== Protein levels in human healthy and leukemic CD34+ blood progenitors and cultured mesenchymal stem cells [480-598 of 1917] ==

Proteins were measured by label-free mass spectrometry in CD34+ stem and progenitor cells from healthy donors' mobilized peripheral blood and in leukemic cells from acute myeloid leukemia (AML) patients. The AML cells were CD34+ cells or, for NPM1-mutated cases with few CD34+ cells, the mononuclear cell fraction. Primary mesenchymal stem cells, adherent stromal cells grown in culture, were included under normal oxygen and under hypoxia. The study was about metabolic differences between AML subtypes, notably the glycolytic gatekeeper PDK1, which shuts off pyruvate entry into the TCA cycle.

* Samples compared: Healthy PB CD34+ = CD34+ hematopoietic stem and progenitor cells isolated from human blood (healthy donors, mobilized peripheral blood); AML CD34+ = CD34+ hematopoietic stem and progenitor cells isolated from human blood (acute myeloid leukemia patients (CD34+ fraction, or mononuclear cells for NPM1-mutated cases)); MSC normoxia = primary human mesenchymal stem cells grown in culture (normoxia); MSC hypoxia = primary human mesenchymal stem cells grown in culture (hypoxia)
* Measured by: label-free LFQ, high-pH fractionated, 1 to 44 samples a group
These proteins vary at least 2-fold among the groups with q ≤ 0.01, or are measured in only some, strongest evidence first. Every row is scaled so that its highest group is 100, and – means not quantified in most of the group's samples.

* GOLGA4 (Golgin subfamily A member 4): Healthy PB CD34+ = 27, AML CD34+ = 25, MSC normoxia = 100, MSC hypoxia = 77
* MCUR1 (Mitochondrial calcium uniporter regulator 1): Healthy PB CD34+ = 55, AML CD34+ = 100, MSC normoxia = 39, MSC hypoxia = 13
* TMTC3 (Protein O-mannosyl-transferase TMTC3): Healthy PB CD34+ = –, AML CD34+ = 6, MSC normoxia = 100, MSC hypoxia = 53
* DGLUCY (D-glutamate cyclase, mitochondrial): Healthy PB CD34+ = 94, AML CD34+ = 100, MSC normoxia = 7, MSC hypoxia = 5
* KANK2 (KN motif and ankyrin repeat domain-containing protein 2): Healthy PB CD34+ = 7, AML CD34+ = 5, MSC normoxia = 100, MSC hypoxia = 52
* MANBA (Beta-mannosidase): Healthy PB CD34+ = 60, AML CD34+ = 100, MSC normoxia = 17, MSC hypoxia = 19
* SORBS3 (Vinexin): Healthy PB CD34+ = 15, AML CD34+ = 8, MSC normoxia = 100, MSC hypoxia = 73
* ARFGAP1 (ADP-ribosylation factor GTPase-activating protein 1): Healthy PB CD34+ = 18, AML CD34+ = 17, MSC normoxia = 100, MSC hypoxia = 72
* SPR (Sepiapterin reductase): Healthy PB CD34+ = 21, AML CD34+ = 6, MSC normoxia = 100, MSC hypoxia = 28
* ACAD10 (Acyl-CoA dehydrogenase family member 10): Healthy PB CD34+ = 60, AML CD34+ = 100, MSC normoxia = 20, MSC hypoxia = 22
* SEC31A (Protein transport protein Sec31A): Healthy PB CD34+ = 27, AML CD34+ = 28, MSC normoxia = 88, MSC hypoxia = 100
* FAM98A (Protein FAM98A): Healthy PB CD34+ = 19, AML CD34+ = 21, MSC normoxia = 100, MSC hypoxia = 87
* RNF181 (E3 ubiquitin-protein ligase RNF181): Healthy PB CD34+ = 7, AML CD34+ = 12, MSC normoxia = 96, MSC hypoxia = 100
* KAT5 (Histone acetyltransferase KAT5): Healthy PB CD34+ = 100, AML CD34+ = 64, MSC normoxia = 13, MSC hypoxia = 25
* C12orf57 (Protein C10): Healthy PB CD34+ = 15, AML CD34+ = 15, MSC normoxia = 100, MSC hypoxia = 91
* CDK17 (Cyclin-dependent kinase 17): Healthy PB CD34+ = –, AML CD34+ = 6, MSC normoxia = 77, MSC hypoxia = 100
* NARS1 (Asparagine--tRNA ligase, cytoplasmic): Healthy PB CD34+ = 34, AML CD34+ = 25, MSC normoxia = 93, MSC hypoxia = 100
* EMILIN1 (EMILIN-1): Healthy PB CD34+ = –, AML CD34+ = 5, MSC normoxia = 100, MSC hypoxia = 79
* SDR39U1 (Epimerase family protein SDR39U1): Healthy PB CD34+ = 92, AML CD34+ = 100, MSC normoxia = 14, MSC hypoxia = 16
* L3MBTL2 (Lethal(3)malignant brain tumor-like protein 2): Healthy PB CD34+ = 100, AML CD34+ = 73, MSC normoxia = 13, MSC hypoxia = 26
* STX12 (Syntaxin-12): Healthy PB CD34+ = 22, AML CD34+ = 18, MSC normoxia = 100, MSC hypoxia = 95
* DOHH (Deoxyhypusine hydroxylase): Healthy PB CD34+ = 13, AML CD34+ = 15, MSC normoxia = 100, MSC hypoxia = 48
* TPD52L2 (Tumor protein D54): Healthy PB CD34+ = 34, AML CD34+ = 23, MSC normoxia = 100, MSC hypoxia = 90
* ABHD17B (Alpha/beta hydrolase domain-containing protein 17B): Healthy PB CD34+ = 46, AML CD34+ = 69, MSC normoxia = 100, MSC hypoxia = 9
* FARS2 (Phenylalanine--tRNA ligase, mitochondrial): Healthy PB CD34+ = 35, AML CD34+ = 100, MSC normoxia = 13, MSC hypoxia = 14
* CYP51A1 (Lanosterol 14-alpha demethylase): Healthy PB CD34+ = 24, AML CD34+ = 13, MSC normoxia = 88, MSC hypoxia = 100
* NTHL1 (Endonuclease III-like protein 1): Healthy PB CD34+ = 65, AML CD34+ = 100, MSC normoxia = 9, MSC hypoxia = 44
* YY1 (Transcriptional repressor protein YY1): Healthy PB CD34+ = 67, AML CD34+ = 100, MSC normoxia = 23, MSC hypoxia = 28
* WASL (Actin nucleation-promoting factor WASL): Healthy PB CD34+ = –, AML CD34+ = 4, MSC normoxia = 100, MSC hypoxia = 44
* SNX33 (Sorting nexin-33): Healthy PB CD34+ = –, AML CD34+ = 6, MSC normoxia = 22, MSC hypoxia = 100
* GTPBP6 (Putative GTP-binding protein 6): Healthy PB CD34+ = 83, AML CD34+ = 100, MSC normoxia = 29, MSC hypoxia = 14
* ARID1A (AT-rich interactive domain-containing protein 1A): Healthy PB CD34+ = 85, AML CD34+ = 100, MSC normoxia = 30, MSC hypoxia = 37
* TMEM115 (Transmembrane protein 115): Healthy PB CD34+ = 11, AML CD34+ = 16, MSC normoxia = 100, MSC hypoxia = 62
* TOP2B (DNA topoisomerase 2-beta): Healthy PB CD34+ = 75, AML CD34+ = 100, MSC normoxia = 22, MSC hypoxia = 25
* FXN (Frataxin, mitochondrial): Healthy PB CD34+ = 100, AML CD34+ = 46, MSC normoxia = 8, MSC hypoxia = 13
* KIAA1217 (Sickle tail protein homolog): Healthy PB CD34+ = –, AML CD34+ = –, MSC normoxia = 100, MSC hypoxia = 16
* FASTKD2 (FAST kinase domain-containing protein 2, mitochondrial): Healthy PB CD34+ = 100, AML CD34+ = 75, MSC normoxia = 78, MSC hypoxia = 11
* PDLIM2 (PDZ and LIM domain protein 2): Healthy PB CD34+ = 7, AML CD34+ = 7, MSC normoxia = 89, MSC hypoxia = 100
* CHST14 (Carbohydrate sulfotransferase 14): Healthy PB CD34+ = 15, AML CD34+ = 51, MSC normoxia = 100, MSC hypoxia = 49
* CGGBP1 (CGG triplet repeat-binding protein 1): Healthy PB CD34+ = 98, AML CD34+ = 100, MSC normoxia = 20, MSC hypoxia = 24
* GCC2 (GRIP and coiled-coil domain-containing protein 2): Healthy PB CD34+ = 28, AML CD34+ = 26, MSC normoxia = 100, MSC hypoxia = 69
* FNBP1 (Formin-binding protein 1): Healthy PB CD34+ = 99, AML CD34+ = 100, MSC normoxia = 18, MSC hypoxia = 30
* PIK3AP1 (Phosphoinositide 3-kinase adapter protein 1): Healthy PB CD34+ = 100, AML CD34+ = 95, MSC normoxia = 17, MSC hypoxia = 8
* DYNC1H1 (Cytoplasmic dynein 1 heavy chain 1): Healthy PB CD34+ = 41, AML CD34+ = 32, MSC normoxia = 100, MSC hypoxia = 92
* ICAM3 (Intercellular adhesion molecule 3): Healthy PB CD34+ = 90, AML CD34+ = 100, MSC normoxia = –, MSC hypoxia = 5
* IPO5 (Importin-5): Healthy PB CD34+ = 35, AML CD34+ = 24, MSC normoxia = 100, MSC hypoxia = 87
* ARL1 (ADP-ribosylation factor-like protein 1): Healthy PB CD34+ = 17, AML CD34+ = 13, MSC normoxia = 44, MSC hypoxia = 100
* SLC25A11 (Mitochondrial 2-oxoglutarate/malate carrier protein): Healthy PB CD34+ = 100, AML CD34+ = 93, MSC normoxia = 16, MSC hypoxia = 18
* ARID4A (AT-rich interactive domain-containing protein 4A): Healthy PB CD34+ = 87, AML CD34+ = 100, MSC normoxia = 22, MSC hypoxia = 46
* MINPP1 (Multiple inositol polyphosphate phosphatase 1): Healthy PB CD34+ = 13, AML CD34+ = 9, MSC normoxia = 100, MSC hypoxia = 63
* DVL2 (Segment polarity protein dishevelled homolog DVL-2): Healthy PB CD34+ = 13, AML CD34+ = 13, MSC normoxia = 100, MSC hypoxia = 57
* PFKP (ATP-dependent 6-phosphofructokinase, platelet type): Healthy PB CD34+ = 15, AML CD34+ = 17, MSC normoxia = 70, MSC hypoxia = 100
* TPM4 (Tropomyosin alpha-4 chain): Healthy PB CD34+ = 13, AML CD34+ = 19, MSC normoxia = 100, MSC hypoxia = 93
* KLHL6 (Kelch-like protein 6): Healthy PB CD34+ = 24, AML CD34+ = 13, MSC normoxia = –, MSC hypoxia = 100
* EEF2 (Elongation factor 2): Healthy PB CD34+ = 40, AML CD34+ = 38, MSC normoxia = 100, MSC hypoxia = 95
* PIK3CG (Phosphatidylinositol 4,5-bisphosphate 3-kinase catalytic subunit gamma isoform): Healthy PB CD34+ = 100, AML CD34+ = 88, MSC normoxia = 25, MSC hypoxia = 16
* PGAM1 (Phosphoglycerate mutase 1): Healthy PB CD34+ = 29, AML CD34+ = 21, MSC normoxia = 74, MSC hypoxia = 100
* ANXA2 (Annexin A2): Healthy PB CD34+ = 7, AML CD34+ = 6, MSC normoxia = 92, MSC hypoxia = 100
* PPFIA1 (Liprin-alpha-1): Healthy PB CD34+ = 26, AML CD34+ = 20, MSC normoxia = 100, MSC hypoxia = 69
* ARHGAP9 (Rho GTPase-activating protein 9): Healthy PB CD34+ = 76, AML CD34+ = 100, MSC normoxia = 19, MSC hypoxia = 19
* MYH9 (Myosin-9): Healthy PB CD34+ = 27, AML CD34+ = 22, MSC normoxia = 100, MSC hypoxia = 95
* DCTN1 (Dynactin subunit 1): Healthy PB CD34+ = 43, AML CD34+ = 32, MSC normoxia = 95, MSC hypoxia = 100
* TRIP6 (Thyroid receptor-interacting protein 6): Healthy PB CD34+ = 27, AML CD34+ = 7, MSC normoxia = 100, MSC hypoxia = 47
* CDK6 (Cyclin-dependent kinase 6): Healthy PB CD34+ = 96, AML CD34+ = 100, MSC normoxia = 12, MSC hypoxia = 19
* LIN7A (Protein lin-7 homolog A): Healthy PB CD34+ = 17, AML CD34+ = 8, MSC normoxia = 87, MSC hypoxia = 100
* GATD3 (Glutamine amidotransferase-like class 1 domain-containing protein 3, mitochondrial): Healthy PB CD34+ = 75, AML CD34+ = 100, MSC normoxia = 23, MSC hypoxia = 24
* HBS1L (HBS1-like protein): Healthy PB CD34+ = 44, AML CD34+ = 32, MSC normoxia = 95, MSC hypoxia = 100
* ERC1 (ELKS/Rab6-interacting/CAST family member 1): Healthy PB CD34+ = 27, AML CD34+ = 23, MSC normoxia = 73, MSC hypoxia = 100
* TGOLN2 (Trans-Golgi network integral membrane protein 2): Healthy PB CD34+ = 10, AML CD34+ = 23, MSC normoxia = 100, MSC hypoxia = 77
* ZHX3 (Zinc fingers and homeoboxes protein 3): Healthy PB CD34+ = –, AML CD34+ = 18, MSC normoxia = 72, MSC hypoxia = 100
* ECE1 (Endothelin-converting enzyme 1): Healthy PB CD34+ = 6, AML CD34+ = 7, MSC normoxia = 80, MSC hypoxia = 100
* HYI (Putative hydroxypyruvate isomerase): Healthy PB CD34+ = 49, AML CD34+ = 14, MSC normoxia = 35, MSC hypoxia = 100
* UQCRFS1 (Cytochrome b-c1 complex subunit Rieske, mitochondrial): Healthy PB CD34+ = 71, AML CD34+ = 100, MSC normoxia = 36, MSC hypoxia = 19
* AARS2 (Alanine--tRNA ligase, mitochondrial): Healthy PB CD34+ = 100, AML CD34+ = 88, MSC normoxia = 21, MSC hypoxia = 26
* ME2 (NAD-dependent malic enzyme, mitochondrial): Healthy PB CD34+ = 90, AML CD34+ = 100, MSC normoxia = 23, MSC hypoxia = 20
* RPS15 (Small ribosomal subunit protein uS19): Healthy PB CD34+ = 29, AML CD34+ = 24, MSC normoxia = 78, MSC hypoxia = 100
* PELO (Protein pelota homolog): Healthy PB CD34+ = 29, AML CD34+ = 25, MSC normoxia = 100, MSC hypoxia = 83
* DCUN1D3 (DCN1-like protein 3): Healthy PB CD34+ = –, AML CD34+ = 9, MSC normoxia = 99, MSC hypoxia = 100
* CAMK2D (Calcium/calmodulin-dependent protein kinase type II subunit delta): Healthy PB CD34+ = 10, AML CD34+ = 10, MSC normoxia = 100, MSC hypoxia = 67
* CMPK2 (UMP-CMP kinase 2, mitochondrial): Healthy PB CD34+ = 100, AML CD34+ = 85, MSC normoxia = 9, MSC hypoxia = 14
* RIOK3 (Serine/threonine-protein kinase RIO3): Healthy PB CD34+ = 13, AML CD34+ = 10, MSC normoxia = 100, MSC hypoxia = 79
* LMF2 (Lipase maturation factor 2): Healthy PB CD34+ = 13, AML CD34+ = 11, MSC normoxia = 49, MSC hypoxia = 100
* ADI1 (Acireductone dioxygenase): Healthy PB CD34+ = 10, AML CD34+ = 12, MSC normoxia = 100, MSC hypoxia = 82
* CEP128 (Centrosomal protein of 128 kDa): Healthy PB CD34+ = 74, AML CD34+ = 100, MSC normoxia = 21, MSC hypoxia = 24
* KIF3A (Kinesin-like protein KIF3A): Healthy PB CD34+ = –, AML CD34+ = 8, MSC normoxia = 39, MSC hypoxia = 100
* SMARCC2 (SWI/SNF complex subunit SMARCC2): Healthy PB CD34+ = 86, AML CD34+ = 100, MSC normoxia = 30, MSC hypoxia = 34
* HMGB2 (High mobility group protein B2): Healthy PB CD34+ = 88, AML CD34+ = 100, MSC normoxia = 17, MSC hypoxia = 32
* DDX28 (Probable ATP-dependent RNA helicase DDX28): Healthy PB CD34+ = 100, AML CD34+ = 100, MSC normoxia = 36, MSC hypoxia = 16
* ADAM9 (Disintegrin and metalloproteinase domain-containing protein 9): Healthy PB CD34+ = 8, AML CD34+ = –, MSC normoxia = 100, MSC hypoxia = 75
* FAS (Tumor necrosis factor receptor superfamily member 6): Healthy PB CD34+ = 10, AML CD34+ = 8, MSC normoxia = 100, MSC hypoxia = 53
* SCML2 (Sex comb on midleg-like protein 2): Healthy PB CD34+ = 78, AML CD34+ = 100, MSC normoxia = 13, MSC hypoxia = 26
* PPTC7 (Protein phosphatase PTC7 homolog): Healthy PB CD34+ = 64, AML CD34+ = 100, MSC normoxia = –, MSC hypoxia = 16
* FBXO30 (F-box only protein 30): Healthy PB CD34+ = 18, AML CD34+ = 19, MSC normoxia = 100, MSC hypoxia = 69
* PKN2 (Serine/threonine-protein kinase N2): Healthy PB CD34+ = 21, AML CD34+ = 16, MSC normoxia = 85, MSC hypoxia = 100
* ARHGAP35 (Rho GTPase-activating protein 35): Healthy PB CD34+ = 25, AML CD34+ = 25, MSC normoxia = 100, MSC hypoxia = 83
* KAT2A (Histone acetyltransferase KAT2A): Healthy PB CD34+ = 53, AML CD34+ = 100, MSC normoxia = 25, MSC hypoxia = –
* DGKZ (Diacylglycerol kinase zeta): Healthy PB CD34+ = 95, AML CD34+ = 100, MSC normoxia = 18, MSC hypoxia = 27
* IBA57 (Iron-sulfur cluster assembly factor IBA57, mitochondrial): Healthy PB CD34+ = 92, AML CD34+ = 100, MSC normoxia = 19, MSC hypoxia = 28
* NDUFA13 (NADH dehydrogenase [ubiquinone] 1 alpha subcomplex subunit 13): Healthy PB CD34+ = 89, AML CD34+ = 100, MSC normoxia = 26, MSC hypoxia = 26
* CTNND1 (Catenin delta-1): Healthy PB CD34+ = 16, AML CD34+ = 14, MSC normoxia = 82, MSC hypoxia = 100
* GOLGA2 (Golgin subfamily A member 2): Healthy PB CD34+ = 24, AML CD34+ = 33, MSC normoxia = 100, MSC hypoxia = 89
* CBX3 (Chromobox protein homolog 3): Healthy PB CD34+ = 100, AML CD34+ = 94, MSC normoxia = 26, MSC hypoxia = 24
* CLTA (Clathrin light chain A): Healthy PB CD34+ = 18, AML CD34+ = 29, MSC normoxia = 98, MSC hypoxia = 100
* DCTN2 (Dynactin subunit 2): Healthy PB CD34+ = 45, AML CD34+ = 34, MSC normoxia = 100, MSC hypoxia = 99
* PRDM10 (PR domain zinc finger protein 10): Healthy PB CD34+ = 86, AML CD34+ = 100, MSC normoxia = 24, MSC hypoxia = 40
* GMEB1 (Glucocorticoid modulatory element-binding protein 1): Healthy PB CD34+ = 64, AML CD34+ = 100, MSC normoxia = 25, MSC hypoxia = 21
* ATP5MK (ATP synthase F(0) complex subunit k, mitochondrial): Healthy PB CD34+ = 96, AML CD34+ = 100, MSC normoxia = 19, MSC hypoxia = 34
* RETSAT (All-trans-retinol 13,14-reductase): Healthy PB CD34+ = 10, AML CD34+ = 15, MSC normoxia = 100, MSC hypoxia = 46
* MACROH2A1 (Core histone macro-H2A.1): Healthy PB CD34+ = 100, AML CD34+ = 99, MSC normoxia = 22, MSC hypoxia = 27
* EP300 (Histone acetyltransferase p300): Healthy PB CD34+ = 88, AML CD34+ = 100, MSC normoxia = 37, MSC hypoxia = 55
* TOM1L2 (TOM1-like protein 2): Healthy PB CD34+ = 19, AML CD34+ = 18, MSC normoxia = 100, MSC hypoxia = 80
* MYO18A (Unconventional myosin-XVIIIa): Healthy PB CD34+ = 100, AML CD34+ = 99, MSC normoxia = 22, MSC hypoxia = 32
* EPRS1 (Bifunctional glutamate/proline--tRNA ligase): Healthy PB CD34+ = 37, AML CD34+ = 32, MSC normoxia = 100, MSC hypoxia = 70
* RPA1 (Replication protein A 70 kDa DNA-binding subunit): Healthy PB CD34+ = 95, AML CD34+ = 100, MSC normoxia = 29, MSC hypoxia = 44
* ANPEP (Aminopeptidase N): Healthy PB CD34+ = 10, AML CD34+ = 5, MSC normoxia = 86, MSC hypoxia = 100
* EHD4 (EH domain-containing protein 4): Healthy PB CD34+ = 21, AML CD34+ = 10, MSC normoxia = 100, MSC hypoxia = 98
* UQCRQ (Cytochrome b-c1 complex subunit 8): Healthy PB CD34+ = 88, AML CD34+ = 100, MSC normoxia = 18, MSC hypoxia = 18
* SERPINE1 (Plasminogen activator inhibitor 1): Healthy PB CD34+ = –, AML CD34+ = –, MSC normoxia = 100, MSC hypoxia = 24
* MORC3 (MORC family CW-type zinc finger protein 3): Healthy PB CD34+ = 76, AML CD34+ = 100, MSC normoxia = 31, MSC hypoxia = 39